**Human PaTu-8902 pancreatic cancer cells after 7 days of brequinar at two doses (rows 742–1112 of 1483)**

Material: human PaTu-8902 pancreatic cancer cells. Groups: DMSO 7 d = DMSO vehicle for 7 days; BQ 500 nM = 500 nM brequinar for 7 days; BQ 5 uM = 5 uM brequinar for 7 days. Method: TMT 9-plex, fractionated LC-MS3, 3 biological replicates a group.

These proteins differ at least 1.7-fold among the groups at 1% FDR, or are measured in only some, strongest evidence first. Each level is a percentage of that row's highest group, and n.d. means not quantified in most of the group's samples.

| Gene name | Description | DMSO 7 d | BQ 500 nM | BQ 5 uM |
| --- | --- | --- | --- | --- |
| TCEA1 | Transcription elongation factor A protein 1 | 41 | 47 | 100 |
| ANKRD10 | Ankyrin repeat domain-containing protein 10 | 76 | 46 | 100 |
| ANKRD52 | Serine/threonine-protein phosphatase 6 regulatory ankyrin repeat subunit C | 100 | 52 | 47 |
| TSNAX | Translin-associated protein X | 55 | 44 | 100 |
| MORC3 | MORC family CW-type zinc finger protein 3 | 50 | 64 | 100 |
| SFXN3 | Sideroflexin-3 | 52 | 100 | 91 |
| CLMN | Calmin | 49 | 100 | 86 |
| BRPF3 | Bromodomain and PHD finger-containing protein 3 | 100 | 69 | 47 |
| B3GALT6 | Beta-1,3-galactosyltransferase 6 | 96 | 100 | 52 |
| TPI1 | Triosephosphate isomerase | 56 | 41 | 100 |
| KLF2 | Krueppel-like factor 2 | 63 | 100 | 49 |
| TUBGCP4 | Gamma-tubulin complex component 4 | 100 | 53 | 46 |
| FTSJ3 | pre-rRNA 2'-O-ribose RNA methyltransferase FTSJ3 | 100 | 79 | 50 |
| CNST | Consortin | 45 | 90 | 100 |
| OPTN | Optineurin | 50 | 100 | 91 |
| PELO | Protein pelota homolog | 100 | 63 | 48 |
| B4GALNT3 | Beta-1,4-N-acetylgalactosaminyltransferase 3 | 76 | 100 | 50 |
| BZW2 | eIF5-mimic protein 1 | 100 | 54 | 42 |
| DDX47 | Probable ATP-dependent RNA helicase DDX47 | 100 | 67 | 50 |
| SERBP1 | SERPINE1 mRNA-binding protein 1 | 100 | 72 | 46 |
| NKRF | NF-kappa-B-repressing factor | 100 | 66 | 51 |
| OS9 | Protein OS-9 | 100 | 70 | 53 |
| MAML2 | Mastermind-like protein 2 | 100 | 58 | 49 |
| AMOTL2 | Angiomotin-like protein 2 | 100 | 54 | 49 |
| LTBR | Tumor necrosis factor receptor superfamily member 3 | 100 | 83 | 52 |
| SS18 | Protein SSXT | 100 | 96 | 50 |
| DNAJC1 | DnaJ homolog subfamily C member 1 | 49 | 80 | 100 |
| EIF4H | Eukaryotic translation initiation factor 4H | 100 | 45 | 54 |
| PYROXD1 | Pyridine nucleotide-disulfide oxidoreductase domain-containing protein 1 | 100 | 44 | 59 |
| SGSH | N-sulphoglucosamine sulphohydrolase | 100 | 94 | 51 |
| DIS3L2 | DIS3-like exonuclease 2 | 100 | 50 | 44 |
| IMPACT | Protein IMPACT | 100 | 45 | 52 |
| PIMREG | Protein PIMREG | 48 | 96 | 100 |
| AK4 | Adenylate kinase 4, mitochondrial | 50 | 80 | 100 |
| H4C1 | Histone H4 | 100 | 62 | 51 |
| PRMT3 | Protein arginine N-methyltransferase 3 | 100 | 44 | 42 |
| CD44 | CD44 antigen | 44 | 100 | 99 |
| PES1 | Pescadillo homolog | 100 | 55 | 49 |
| H1-0 | Histone H1.0 | 51 | 67 | 100 |
| BMP4 | Bone morphogenetic protein 4 | 37 | 89 | 100 |
| RNF130 | E3 ubiquitin-protein ligase RNF130 | 100 | 90 | 50 |
| VKORC1 | Vitamin K epoxide reductase complex subunit 1 | 51 | 74 | 100 |
| PAN2 | PAN2-PAN3 deadenylation complex catalytic subunit PAN2 | 100 | 58 | 49 |
| KRT18 | Keratin, type I cytoskeletal 18 | 50 | 75 | 100 |
| TRMT1L | tRNA (guanine(27)-N(2))-dimethyltransferase | 100 | 62 | 51 |
| HDHD3 | Haloacid dehalogenase-like hydrolase domain-containing protein 3 | 52 | 82 | 100 |
| NOTCH1 | Neurogenic locus notch homolog protein 1 | 100 | 89 | 53 |
| HMGN3 | High mobility group nucleosome-binding domain-containing protein 3 | 94 | 100 | 51 |
| JARID2 | Protein Jumonji | 100 | 69 | 49 |
| PYROXD2 | Pyridine nucleotide-disulfide oxidoreductase domain-containing protein 2 | 69 | 100 | 51 |
| FKBP2 | Peptidyl-prolyl cis-trans isomerase FKBP2 | 48 | 64 | 100 |
| ANKMY2 | Ankyrin repeat and MYND domain-containing protein 2 | 100 | 68 | 48 |
| C18orf21 | UPF0711 protein C18orf21 | 100 | 58 | 50 |
| CCDC82 | Coiled-coil domain-containing protein 82 | 51 | 83 | 100 |
| AATF | Protein AATF | 100 | 81 | 51 |
| SDF4 | 45 kDa calcium-binding protein | 97 | 100 | 51 |
| INCENP | Inner centromere protein | 53 | 98 | 100 |
| CDKAL1 | Threonylcarbamoyladenosine tRNA methylthiotransferase | 100 | 79 | 53 |
| SMG9 | Nonsense-mediated mRNA decay factor SMG9 | 100 | 45 | 50 |
| DCUN1D4 | DCN1-like protein 4 | 50 | 45 | 100 |
| ACAA1 | 3-ketoacyl-CoA thiolase, peroxisomal | 44 | 81 | 100 |
| ANKZF1 | tRNA endonuclease ANKZF1 | 100 | 59 | 45 |
| HELZ2 | 3'-5' exoribonuclease HELZ2 | 54 | 100 | 55 |
| SLC30A4 | Probable proton-coupled zinc antiporter SLC30A4 | 40 | 100 | 83 |
| MAF1 | Repressor of RNA polymerase III transcription MAF1 homolog | 100 | 66 | 42 |
| TIMM10B | Mitochondrial import inner membrane translocase subunit Tim10 B | 44 | 58 | 100 |
| DRAP1 | Dr1-associated corepressor | 46 | 57 | 100 |
| TACC1 | Transforming acidic coiled-coil-containing protein 1 | 54 | 100 | 97 |
| TRAF2 | TNF receptor-associated factor 2 | 100 | 61 | 51 |
| S1PR4 | Sphingosine 1-phosphate receptor 4 | 100 | 84 | 50 |
| RGS10 | Regulator of G-protein signaling 10 | 55 | 39 | 100 |
| RPL5 | Large ribosomal subunit protein uL18 | 100 | 67 | 47 |
| CEP192 | Centrosomal protein of 192 kDa | 100 | 74 | 54 |
| DDX60L | Probable ATP-dependent RNA helicase DDX60-like | 53 | 100 | 73 |
| ARRDC3 | Arrestin domain-containing protein 3 | 100 | 89 | 49 |
| IVNS1ABP | Influenza virus NS1A-binding protein | 100 | 69 | 42 |
| PKN1 | Serine/threonine-protein kinase N1 | 100 | 55 | 45 |
| NLRP2 | NACHT, LRR and PYD domains-containing protein 2 | 100 | 52 | 43 |
| PCIF1 | mRNA (2'-O-methyladenosine-N(6)-)-methyltransferase | 45 | 59 | 100 |
| PLAU | E7ET40_HUMAN Urokinase-type plasminogen activator chain B | 53 | 100 | 96 |
| PHACTR2 | Phosphatase and actin regulator 2 | 100 | 59 | 49 |
| IAH1 | Isoamyl acetate-hydrolyzing esterase 1 homolog | 44 | 48 | 100 |
| MECP2 | Methyl-CpG-binding protein 2 | 52 | 84 | 100 |
| NLE1 | Notchless protein homolog 1 | 100 | 52 | 64 |
| SOD2 | Superoxide dismutase [Mn], mitochondrial | 51 | 74 | 100 |
| TNFAIP3 | Tumor necrosis factor alpha-induced protein 3 | 50 | 94 | 100 |
| LUC7L | Putative RNA-binding protein Luc7-like 1 | 53 | 77 | 100 |
| NDFIP1 | NEDD4 family-interacting protein 1 | 100 | 66 | 52 |
| PRKAR2A | cAMP-dependent protein kinase type II-alpha regulatory subunit | 54 | 74 | 100 |
| RANBP9 | Ran-binding protein 9 | 53 | 66 | 100 |
| AK1 | Adenylate kinase isoenzyme 1 | 51 | 48 | 100 |
| CCDC134 | Coiled-coil domain-containing protein 134 | 52 | 88 | 100 |
| CMTR2 | Cap-specific mRNA (nucleoside-2'-O-)-methyltransferase 2 | 100 | 62 | 52 |
| SLC67A1 | Solute carrier family 67 member A1 | 100 | 93 | 53 |
| TRIM4 | E3 ubiquitin-protein ligase TRIM4 | 54 | 62 | 100 |
| STX3 | Syntaxin-3 | 53 | 82 | 100 |
| VDAC2 | Non-selective voltage-gated ion channel VDAC2 | 54 | 82 | 100 |
| SPIN4 | Spindlin-4 | 100 | 72 | 46 |
| ATP5PF | ATP synthase peripheral stalk subunit F6, mitochondrial | 40 | 29 | 100 |
| UBL5 | Ubiquitin-like protein 5 | 100 | 65 | 54 |
| AFG2A | ATPase family gene 2 protein homolog A | 100 | 52 | 47 |
| ADAT1 | tRNA-specific adenosine deaminase 1 | 46 | 64 | 100 |
| UBA3 | NEDD8-activating enzyme E1 catalytic subunit | 45 | 55 | 100 |
| TKT | Transketolase | 44 | 44 | 100 |
| AGMAT | Guanidino acid hydrolase, mitochondrial | 49 | 100 | 100 |
| IDE | Insulin-degrading enzyme | 100 | 56 | 50 |
| CDCA7L | Cell division cycle-associated 7-like protein | 100 | 89 | 49 |
| HAUS5 | HAUS augmin-like complex subunit 5 | 100 | 59 | 48 |
| RDH11 | Retinol dehydrogenase 11 | 55 | 89 | 100 |
| PTS | 6-pyruvoyl tetrahydrobiopterin synthase | 47 | 53 | 100 |
| DNAJB6 | DnaJ homolog subfamily B member 6 | 100 | 84 | 54 |
| DBI | Acyl-CoA-binding protein | 100 | 40 | 52 |
| MPZL1 | Myelin protein zero-like protein 1 | 100 | 84 | 54 |
| GTPBP2 | GTP-binding protein 2 | 72 | 100 | 55 |
| CRELD1 | Protein disulfide isomerase CRELD1 | 53 | 100 | 91 |
| GARS1 | Glycine--tRNA ligase | 100 | 50 | 52 |
| TMUB2 | Transmembrane and ubiquitin-like domain-containing protein 2 | 54 | 86 | 100 |
| LUZP1 | Leucine zipper protein 1 | 54 | 100 | 99 |
| ACAD11 | Acyl-CoA dehydrogenase family member 11 | 55 | 98 | 100 |
| RELB | Transcription factor RelB | 45 | 71 | 100 |
| WDR3 | WD repeat-containing protein 3 | 100 | 79 | 52 |
| UBLCP1 | Ubiquitin-like domain-containing CTD phosphatase 1 | 47 | 45 | 100 |
| TMEM175 | Endosomal/lysosomal proton channel TMEM175 | 48 | 100 | 71 |
| HLA-E | HLA class I histocompatibility antigen, alpha chain E | 54 | 100 | 54 |
| THAP4 | Peroxynitrite isomerase THAP4 | 52 | 92 | 100 |
| PAPSS1 | Bifunctional 3'-phosphoadenosine 5'-phosphosulfate synthase 1 | 46 | 60 | 100 |
| RPL32 | Large ribosomal subunit protein eL32 | 100 | 70 | 49 |
| DDX59 | Probable ATP-dependent RNA helicase DDX59 | 47 | 55 | 100 |
| INPP5K | Inositol polyphosphate 5-phosphatase K | 52 | 77 | 100 |
| FLOT2 | Flotillin-2 | 53 | 88 | 100 |
| KCTD3 | BTB/POZ domain-containing protein KCTD3 | 100 | 73 | 49 |
| USP36 | Ubiquitin carboxyl-terminal hydrolase 36 | 100 | 71 | 52 |
| ALDH1A1 | Aldehyde dehydrogenase 1A1 | 50 | 79 | 100 |
| XPA | DNA repair protein complementing XP-A cells | 46 | 53 | 100 |
| DR1 | Protein Dr1 | 48 | 55 | 100 |
| BNIP3L | BCL2/adenovirus E1B 19 kDa protein-interacting protein 3-like | 50 | 97 | 100 |
| PAXX | Protein PAXX | 46 | 55 | 100 |
| SNRNP27 | U4/U6.U5 small nuclear ribonucleoprotein 27 kDa protein | 100 | 83 | 51 |
| TMEM179B | Transmembrane protein 179B | 50 | 63 | 100 |
| TP53I11 | Tumor protein p53-inducible protein 11 | 53 | 100 | 70 |
| ARHGDIA | Rho GDP-dissociation inhibitor 1 | 100 | 48 | 54 |
| EPDR1 | Mammalian ependymin-related protein 1 | 48 | 100 | 98 |
| NAA50 | N-alpha-acetyltransferase 50 | 100 | 46 | 50 |
| NIPSNAP3A | Protein NipSnap homolog 3A | 34 | 100 | 68 |
| ITPK1 | Inositol-tetrakisphosphate 1-kinase | 100 | 61 | 44 |
| H1-5 | Histone H1.5 | 100 | 42 | 39 |
| CLDN7 | Claudin-7 | 55 | 95 | 100 |
| ACOT4 | Peroxisomal succinyl-coenzyme A thioesterase | 55 | 89 | 100 |
| RPL36 | Large ribosomal subunit protein eL36 | 100 | 69 | 55 |
| XAF1 | XIAP-associated factor 1 | 61 | 100 | 50 |
| TOMM6 | Mitochondrial import receptor subunit TOM6 homolog | 46 | 49 | 100 |
| PCYT1A | Choline-phosphate cytidylyltransferase A | 47 | 50 | 100 |
| DONSON | Protein downstream neighbor of Son | 51 | 85 | 100 |
| SLC25A25 | Mitochondrial adenyl nucleotide antiporter SLC25A25 | 55 | 83 | 100 |
| GPHN | Gephyrin | 100 | 45 | 54 |
| SQLE | Squalene monooxygenase | 100 | 75 | 53 |
| FAHD1 | Oxaloacetate tautomerase FAHD1, mitochondrial | 50 | 83 | 100 |
| MRPS11 | Small ribosomal subunit protein uS11m | 54 | 100 | 76 |
| TBCC | Tubulin-specific chaperone C | 77 | 46 | 100 |
| HEXB | Beta-hexosaminidase subunit beta | 53 | 83 | 100 |
| GNPTAB | N-acetylglucosamine-1-phosphotransferase subunits alpha/beta | 54 | 100 | 92 |
| PKM | Pyruvate kinase PKM | 100 | 46 | 53 |
| SPIRE1 | Protein spire homolog 1 | 52 | 95 | 100 |
| RPA3 | Replication protein A 14 kDa subunit | 49 | 59 | 100 |
| PIGA | Phosphatidylinositol N-acetylglucosaminyltransferase subunit A | 54 | 82 | 100 |
| CDK6 | Cyclin-dependent kinase 6 | 100 | 46 | 54 |
| KRT8 | Keratin, type II cytoskeletal 8 | 51 | 79 | 100 |
| TMEM245 | Transmembrane protein 245 | 48 | 100 | 98 |
| BCAP29 | B-cell receptor-associated protein 29 | 55 | 97 | 100 |
| WWP2 | NEDD4-like E3 ubiquitin-protein ligase WWP2 | 100 | 60 | 51 |
| GYG1 | Glycogenin-1 | 100 | 44 | 55 |
| ATP2B4 | Plasma membrane calcium-transporting ATPase 4 | 54 | 100 | 93 |
| NAP1L1 | Nucleosome assembly protein 1-like 1 | 100 | 51 | 43 |
| RPS19 | Small ribosomal subunit protein eS19 | 100 | 64 | 51 |
| ACAD8 | Isobutyryl-CoA dehydrogenase, mitochondrial | 56 | 99 | 100 |
| DDHD1 | Phospholipase DDHD1 | 49 | 49 | 100 |
| NNMT | Nicotinamide N-methyltransferase | 45 | 50 | 100 |
| RPS6KA5 | Ribosomal protein S6 kinase alpha-5 | 45 | 49 | 100 |
| CCPG1 | Cell cycle progression protein 1 | 56 | 100 | 58 |
| ATP7A | Copper-transporting ATPase 1 | 54 | 74 | 100 |
| IMPDH2 | Inosine-5'-monophosphate dehydrogenase 2 | 100 | 46 | 62 |
| ITGA2 | Integrin alpha-2 | 55 | 85 | 100 |
| UBE2C | Ubiquitin-conjugating enzyme E2 C | 100 | 47 | 48 |
| TINAGL1 | Tubulointerstitial nephritis antigen-like | 100 | 65 | 51 |
| TAPT1 | Transmembrane anterior posterior transformation protein 1 homolog | 53 | 80 | 100 |
| LY75 | Lymphocyte antigen 75 | 55 | 100 | 67 |
| B2M | Beta-2-microglobulin | 41 | 100 | 92 |
| DFFB | DNA fragmentation factor subunit beta | 46 | 57 | 100 |
| MGMT | Methylated-DNA--protein-cysteine methyltransferase | 100 | 47 | 57 |
| PGM2L1 | Glucose 1,6-bisphosphate synthase | 48 | 47 | 100 |
| CD320 | CD320 antigen | 100 | 75 | 53 |
| CKMT1A | Creatine kinase U-type, mitochondrial | 55 | 92 | 100 |
| IL20RA | Interleukin-20 receptor subunit alpha | 100 | 58 | 56 |
| FAM193A | Protein FAM193A | 100 | 73 | 44 |
| B4GALT5 | Beta-1,4-galactosyltransferase 5 | 100 | 90 | 55 |
| FOXM1 | Forkhead box protein M1 | 55 | 95 | 100 |
| MYORG | Myogenesis-regulating glycosidase | 74 | 100 | 54 |
| MTCH2 | Mitochondrial carrier homolog 2 | 57 | 100 | 100 |
| BMPR1A | Bone morphogenetic protein receptor type-1A | 100 | 80 | 55 |
| NADK2 | NAD kinase 2, mitochondrial | 51 | 73 | 100 |
| NHSL1 | NHS-like protein 1 | 100 | 68 | 53 |
| HADHA | Trifunctional enzyme subunit alpha, mitochondrial | 53 | 86 | 100 |
| DDX1 | ATP-dependent RNA helicase DDX1 | 56 | 65 | 100 |
| TUBB | Tubulin beta chain | 100 | 45 | 43 |
| CDH1 | Cadherin-1 | 55 | 96 | 100 |
| RBM12 | RNA-binding protein 12 | 53 | 57 | 100 |
| MTERF3 | Transcription termination factor 3, mitochondrial | 100 | 78 | 51 |
| PRXL2A | Peroxiredoxin-like 2A | 56 | 100 | 89 |
| GSR | Glutathione reductase, mitochondrial | 51 | 59 | 100 |
| RARS2 | Probable arginine--tRNA ligase, mitochondrial | 100 | 81 | 55 |
| ETF1 | Eukaryotic peptide chain release factor subunit 1 | 100 | 49 | 49 |
| ACSL3 | Fatty acid CoA ligase Acsl3 | 56 | 90 | 100 |
| ASF1A | Histone chaperone ASF1A | 100 | 56 | 59 |
| CDC42BPB | Serine/threonine-protein kinase MRCK beta | 100 | 64 | 51 |
| SP140L | Nuclear body protein SP140-like protein | 54 | 100 | 54 |
| KMT5B | Histone-lysine N-methyltransferase KMT5B | 100 | 75 | 52 |
| TMPRSS4 | Transmembrane protease serine 4 | 51 | 100 | 71 |
| MPP2 | MAGUK p55 subfamily member 2 | 55 | 100 | 81 |
| CHST14 | Carbohydrate sulfotransferase 14 | 89 | 100 | 55 |
| CCNA2 | Cyclin-A2 | 52 | 72 | 100 |
| RHOB | Rho-related GTP-binding protein RhoB | 56 | 83 | 100 |
| HNRNPLL | Heterogeneous nuclear ribonucleoprotein L-like | 53 | 82 | 100 |
| MTR | Methionine synthase | 100 | 52 | 49 |
| PLEKHA1 | Pleckstrin homology domain-containing family A member 1 | 54 | 63 | 100 |
| STEAP3 | Metalloreductase STEAP3 | 100 | 82 | 46 |
| SHC1 | SHC-transforming protein 1 | 100 | 70 | 57 |
| RPL23A | Large ribosomal subunit protein uL23 | 100 | 52 | 41 |
| DNAJC19 | Mitochondrial import inner membrane translocase subunit TIM14 | 56 | 91 | 100 |
| HDAC7 | Histone deacetylase 7 | 100 | 52 | 43 |
| TROAP | Tastin | 48 | 56 | 100 |
| SHCBP1 | SHC SH2 domain-binding protein 1 | 57 | 95 | 100 |
| STXBP3 | Syntaxin-binding protein 3 | 57 | 93 | 100 |
| SPATA33 | Spermatogenesis-associated protein 33 | 100 | 86 | 52 |
| SPSB3 | SPRY domain-containing SOCS box protein 3 | 95 | 100 | 57 |
| POLRMT | DNA-directed RNA polymerase, mitochondrial | 93 | 100 | 56 |
| SLC25A11 | Mitochondrial 2-oxoglutarate/malate carrier protein | 55 | 82 | 100 |
| ZNF462 | Zinc finger protein 462 | 54 | 100 | 87 |
| ITFG1 | T-cell immunomodulatory protein | 100 | 98 | 54 |
| PDPR | Pyruvate dehydrogenase phosphatase regulatory subunit, mitochondrial | 56 | 83 | 100 |
| PDP1 | [Pyruvate dehydrogenase [acetyl-transferring]]-phosphatase 1, mitochondrial | 56 | 100 | 93 |
| PNKP | Bifunctional polynucleotide phosphatase/kinase | 100 | 76 | 55 |
| DTX3L | E3 ubiquitin-protein ligase DTX3L | 51 | 100 | 64 |
| GPATCH2 | G patch domain-containing protein 2 | 100 | 54 | 51 |
| NEMP1 | Nuclear envelope integral membrane protein 1 | 56 | 71 | 100 |
| TOP3B | DNA topoisomerase 3-beta-1 | 100 | 66 | 57 |
| ODR4 | Protein odr-4 homolog | 55 | 90 | 100 |
| DLG3 | Disks large homolog 3 | 100 | 74 | 48 |
| STXBP2 | Syntaxin-binding protein 2 | 55 | 84 | 100 |
| RNASEH2C | Ribonuclease H2 subunit C | 50 | 53 | 100 |
| CYBA | Cytochrome b-245 light chain | 100 | 93 | 54 |
| RPL15 | Large ribosomal subunit protein eL15 | 100 | 69 | 56 |
| MALT1 | Mucosa-associated lymphoid tissue lymphoma translocation protein 1 | 100 | 50 | 49 |
| GPR108 | Protein GPR108 | 100 | 68 | 55 |
| TSN | Translin | 60 | 49 | 100 |
| EIF2D | Eukaryotic translation initiation factor 2D | 100 | 91 | 54 |
| APIP | Methylthioribulose-1-phosphate dehydratase | 52 | 56 | 100 |
| DECR2 | Peroxisomal 2,4-dienoyl-CoA reductase [(3E)-enoyl-CoA-producing] | 57 | 100 | 89 |
| MSN | Moesin | 100 | 50 | 54 |
| RPS2 | Small ribosomal subunit protein uS5 | 100 | 62 | 54 |
| ECH1 | Delta(3,5)-Delta(2,4)-dienoyl-CoA isomerase, mitochondrial | 57 | 100 | 97 |
| DNMBP | Dynamin-binding protein | 100 | 51 | 48 |
| GTF2B | Transcription initiation factor IIB | 52 | 58 | 100 |
| RPSA | Small ribosomal subunit protein uS2 | 100 | 70 | 49 |
| ASF1B | Histone chaperone ASF1B | 100 | 54 | 95 |
| DPYSL5 | Dihydropyrimidinase-related protein 5 | 100 | 61 | 48 |
| RETREG2 | Reticulophagy regulator 2 | 49 | 87 | 100 |
| NT5DC1 | 5'-nucleotidase domain-containing protein 1 | 55 | 50 | 100 |
| ST3GAL1 | CMP-N-acetylneuraminate-beta-galactosamide-alpha-2,3-sialyltransferase 1 | 78 | 100 | 56 |
| STEAP1 | STEAP1 protein | 100 | 97 | 56 |
| AAK1 | AP2-associated protein kinase 1 | 56 | 74 | 100 |
| TBCD | Tubulin-specific chaperone D | 100 | 50 | 49 |
| HMGCL | Hydroxymethylglutaryl-CoA lyase, mitochondrial | 55 | 91 | 100 |
| ZNF317 | Zinc finger protein 317 | 100 | 68 | 53 |
| LTA4H | Leukotriene A-4 hydrolase | 60 | 48 | 100 |
| COA1 | Cytochrome c oxidase assembly factor 1 homolog | 56 | 90 | 100 |
| BCL7C | B-cell CLL/lymphoma 7 protein family member C | 100 | 78 | 56 |
| UBE2E1 | Ubiquitin-conjugating enzyme E2 E1 | 53 | 46 | 100 |
| AHCYL1 | S-adenosylhomocysteine hydrolase-like protein 1 | 100 | 89 | 53 |
| TFAP2A | Transcription factor AP-2-alpha | 47 | 88 | 100 |
| RALGPS2 | Ras-specific guanine nucleotide-releasing factor RalGPS2 | 100 | 55 | 53 |
| BTBD1 | BTB/POZ domain-containing protein 1 | 100 | 54 | 52 |
| RPL19 | Large ribosomal subunit protein eL19 | 100 | 72 | 54 |
| SCNN1A | Epithelial sodium channel subunit alpha | 100 | 76 | 51 |
| QSOX1 | Sulfhydryl oxidase 1 | 100 | 86 | 57 |
| MYO1D | Unconventional myosin-Id | 56 | 100 | 89 |
| PTCD2 | Pentatricopeptide repeat-containing protein 2, mitochondrial | 100 | 65 | 51 |
| GSDMD | Gasdermin-D | 100 | 68 | 53 |
| NGDN | Neuroguidin | 100 | 75 | 51 |
| KNOP1 | Lysine-rich nucleolar protein 1 | 100 | 91 | 55 |
| PPIF | Peptidyl-prolyl cis-trans isomerase F, mitochondrial | 57 | 91 | 100 |
| GLUD1 | Glutamate dehydrogenase 1, mitochondrial | 52 | 95 | 100 |
| ELP6 | Elongator complex protein 6 | 100 | 58 | 52 |
| STS | Steryl-sulfatase | 56 | 100 | 97 |
| IDH1 | Isocitrate dehydrogenase [NADP] cytoplasmic | 62 | 48 | 100 |
| MADD | MAP kinase-activating death domain protein | 100 | 50 | 47 |
| JPH1 | Junctophilin-1 | 100 | 95 | 57 |
| MDH2 | Malate dehydrogenase, mitochondrial | 48 | 96 | 100 |
| PTPRJ | Receptor-type tyrosine-protein phosphatase eta | 100 | 77 | 56 |
| IPO4 | Importin-4 | 100 | 54 | 49 |
| LSM14B | Protein LSM14 homolog B | 56 | 57 | 100 |
| CSNK1D | Casein kinase I isoform delta | 100 | 87 | 53 |
| ATP11A | E9PEJ6_HUMAN Probable phospholipid-transporting ATPase IH | 83 | 100 | 56 |
| TUT1 | Speckle targeted PIP5K1A-regulated poly(A) polymerase | 54 | 63 | 100 |
| APC | Adenomatous polyposis coli protein | 100 | 56 | 55 |
| AIF1L | Allograft inflammatory factor 1-like | 100 | 69 | 54 |
| DDT | D-dopachrome decarboxylase | 58 | 45 | 100 |
| TGFBR2 | TGF-beta receptor type-2 | 95 | 100 | 55 |
| FAT1 | Protocadherin Fat 1 | 100 | 68 | 57 |
| TUBA1C | Tubulin alpha-1C chain | 100 | 45 | 46 |
| NT5DC3 | 5'-nucleotidase domain-containing protein 3 | 56 | 90 | 100 |
| PDK3 | [Pyruvate dehydrogenase (acetyl-transferring)] kinase isozyme 3, mitochondrial | 57 | 100 | 92 |
| MZT1 | Mitotic-spindle organizing protein 1 | 70 | 43 | 100 |
| CLSPN | Claspin | 56 | 80 | 100 |
| ARHGEF2 | Rho guanine nucleotide exchange factor 2 | 100 | 48 | 65 |
| GAPDH | Glyceraldehyde-3-phosphate dehydrogenase | 81 | 49 | 100 |
| RANBP6 | Ran-binding protein 6 | 57 | 69 | 100 |
| ANP32A | Acidic leucine-rich nuclear phosphoprotein 32 family member A | 48 | 53 | 100 |
| PEX19 | Peroxisomal biogenesis factor 19 | 100 | 83 | 56 |
| SECISBP2 | Selenocysteine insertion sequence-binding protein 2 | 100 | 57 | 55 |
| HEXA | Beta-hexosaminidase subunit alpha | 58 | 91 | 100 |
| GDI2 | Rab GDP dissociation inhibitor beta | 100 | 49 | 53 |
| NEPRO | Nucleolus and neural progenitor protein | 100 | 57 | 57 |
| AKR1A1 | Aldo-keto reductase family 1 member A1 | 70 | 49 | 100 |
| KIF3B | Kinesin-like protein KIF3B | 100 | 58 | 54 |
| MYO1C | Unconventional myosin-Ic | 54 | 82 | 100 |
| NCOA7 | Nuclear receptor coactivator 7 | 53 | 64 | 100 |
| RRAS | Ras-related protein R-Ras | 55 | 100 | 84 |
| BOP1 | Ribosome biogenesis protein BOP1 | 100 | 66 | 57 |
| STK25 | Serine/threonine-protein kinase 25 | 100 | 69 | 55 |
| NT5C3A | Cytosolic 5'-nucleotidase 3A | 57 | 81 | 100 |
| LSM14A | Protein LSM14 homolog A | 57 | 65 | 100 |
| TPM1 | B7Z596_HUMAN Tropomyosin alpha-1 chain | 52 | 71 | 100 |
| SLC2A12 | Solute carrier family 2, facilitated glucose transporter member 12 | 63 | 100 | 57 |
| CALB2 | Calretinin | 100 | 47 | 71 |
| HSPBP1 | Hsp70-binding protein 1 | 100 | 52 | 66 |
| PLBD1 | Phospholipase B-like 1 | 56 | 95 | 100 |
| VMA12 | Vacuolar ATPase assembly protein VMA12 | 53 | 85 | 100 |
| PTPRF | Receptor-type tyrosine-protein phosphatase F | 100 | 99 | 55 |
| FBRSL1 | Fibrosin-1-like protein | 48 | 80 | 100 |
| SCD5 | Stearoyl-CoA desaturase 5 | 55 | 100 | 62 |
| CDH3 | Cadherin-3 | 56 | 100 | 86 |
| OCIAD2 | OCIA domain-containing protein 2 | 57 | 85 | 100 |
| IGFBP4 | Insulin-like growth factor-binding protein 4 | 96 | 100 | 56 |
| NAXE | NAD(P)H-hydrate epimerase | 57 | 74 | 100 |
| FAM241A | Uncharacterized protein FAM241A | 49 | 61 | 100 |
| FAM20C | Extracellular serine/threonine protein kinase FAM20C | 100 | 67 | 53 |
| KMT2C | Histone-lysine N-methyltransferase 2C | 100 | 76 | 58 |
| SLC1A5 | Neutral amino acid transporter B(0) | 100 | 66 | 57 |
| PHF20L1 | PHD finger protein 20-like protein 1 | 100 | 84 | 55 |
| BCAR1 | Breast cancer anti-estrogen resistance protein 1 | 100 | 58 | 47 |
| HACD2 | Very-long-chain (3R)-3-hydroxyacyl-CoA dehydratase 2 | 55 | 84 | 100 |
| CBR3 | Carbonyl reductase [NADPH] 3 | 47 | 68 | 100 |
| CEP55 | Centrosomal protein of 55 kDa | 100 | 79 | 55 |
| RFX3 | Transcription factor RFX3 | 100 | 71 | 48 |
| ERC1 | ELKS/Rab6-interacting/CAST family member 1 | 52 | 59 | 100 |
| FEN1 | Flap endonuclease 1 | 54 | 67 | 100 |
| ALG5 | Dolichyl-phosphate beta-glucosyltransferase | 58 | 84 | 100 |
| PDAP1 | 28 kDa heat- and acid-stable phosphoprotein | 100 | 58 | 51 |
| GBP3 | Guanylate-binding protein 3 | 50 | 68 | 100 |
| NHEJ1 | Non-homologous end-joining factor 1 | 49 | 51 | 100 |
| MANSC1 | MANSC domain-containing protein 1 | 100 | 74 | 54 |
| UBE2E3 | Ubiquitin-conjugating enzyme E2 E3 | 52 | 48 | 100 |
| MTMR2 | Phosphatidylinositol-3,5-bisphosphate 3-phosphatase MTMR2 | 100 | 50 | 53 |
| CXADR | Coxsackievirus and adenovirus receptor | 97 | 100 | 58 |
| RETREG3 | Reticulophagy regulator 3 | 55 | 78 | 100 |
| GID8 | Glucose-induced degradation protein 8 homolog | 53 | 45 | 100 |
| PRPF6 | Pre-mRNA-processing factor 6 | 100 | 80 | 56 |
| CLK4 | Dual specificity protein kinase CLK4 | 57 | 82 | 100 |
| H2BC12 | Histone H2B type 1-K | 100 | 60 | 53 |
| DPYSL2 | Dihydropyrimidinase-related protein 2 | 100 | 54 | 49 |
| HSPA2 | Heat shock-related 70 kDa protein 2 | 56 | 80 | 100 |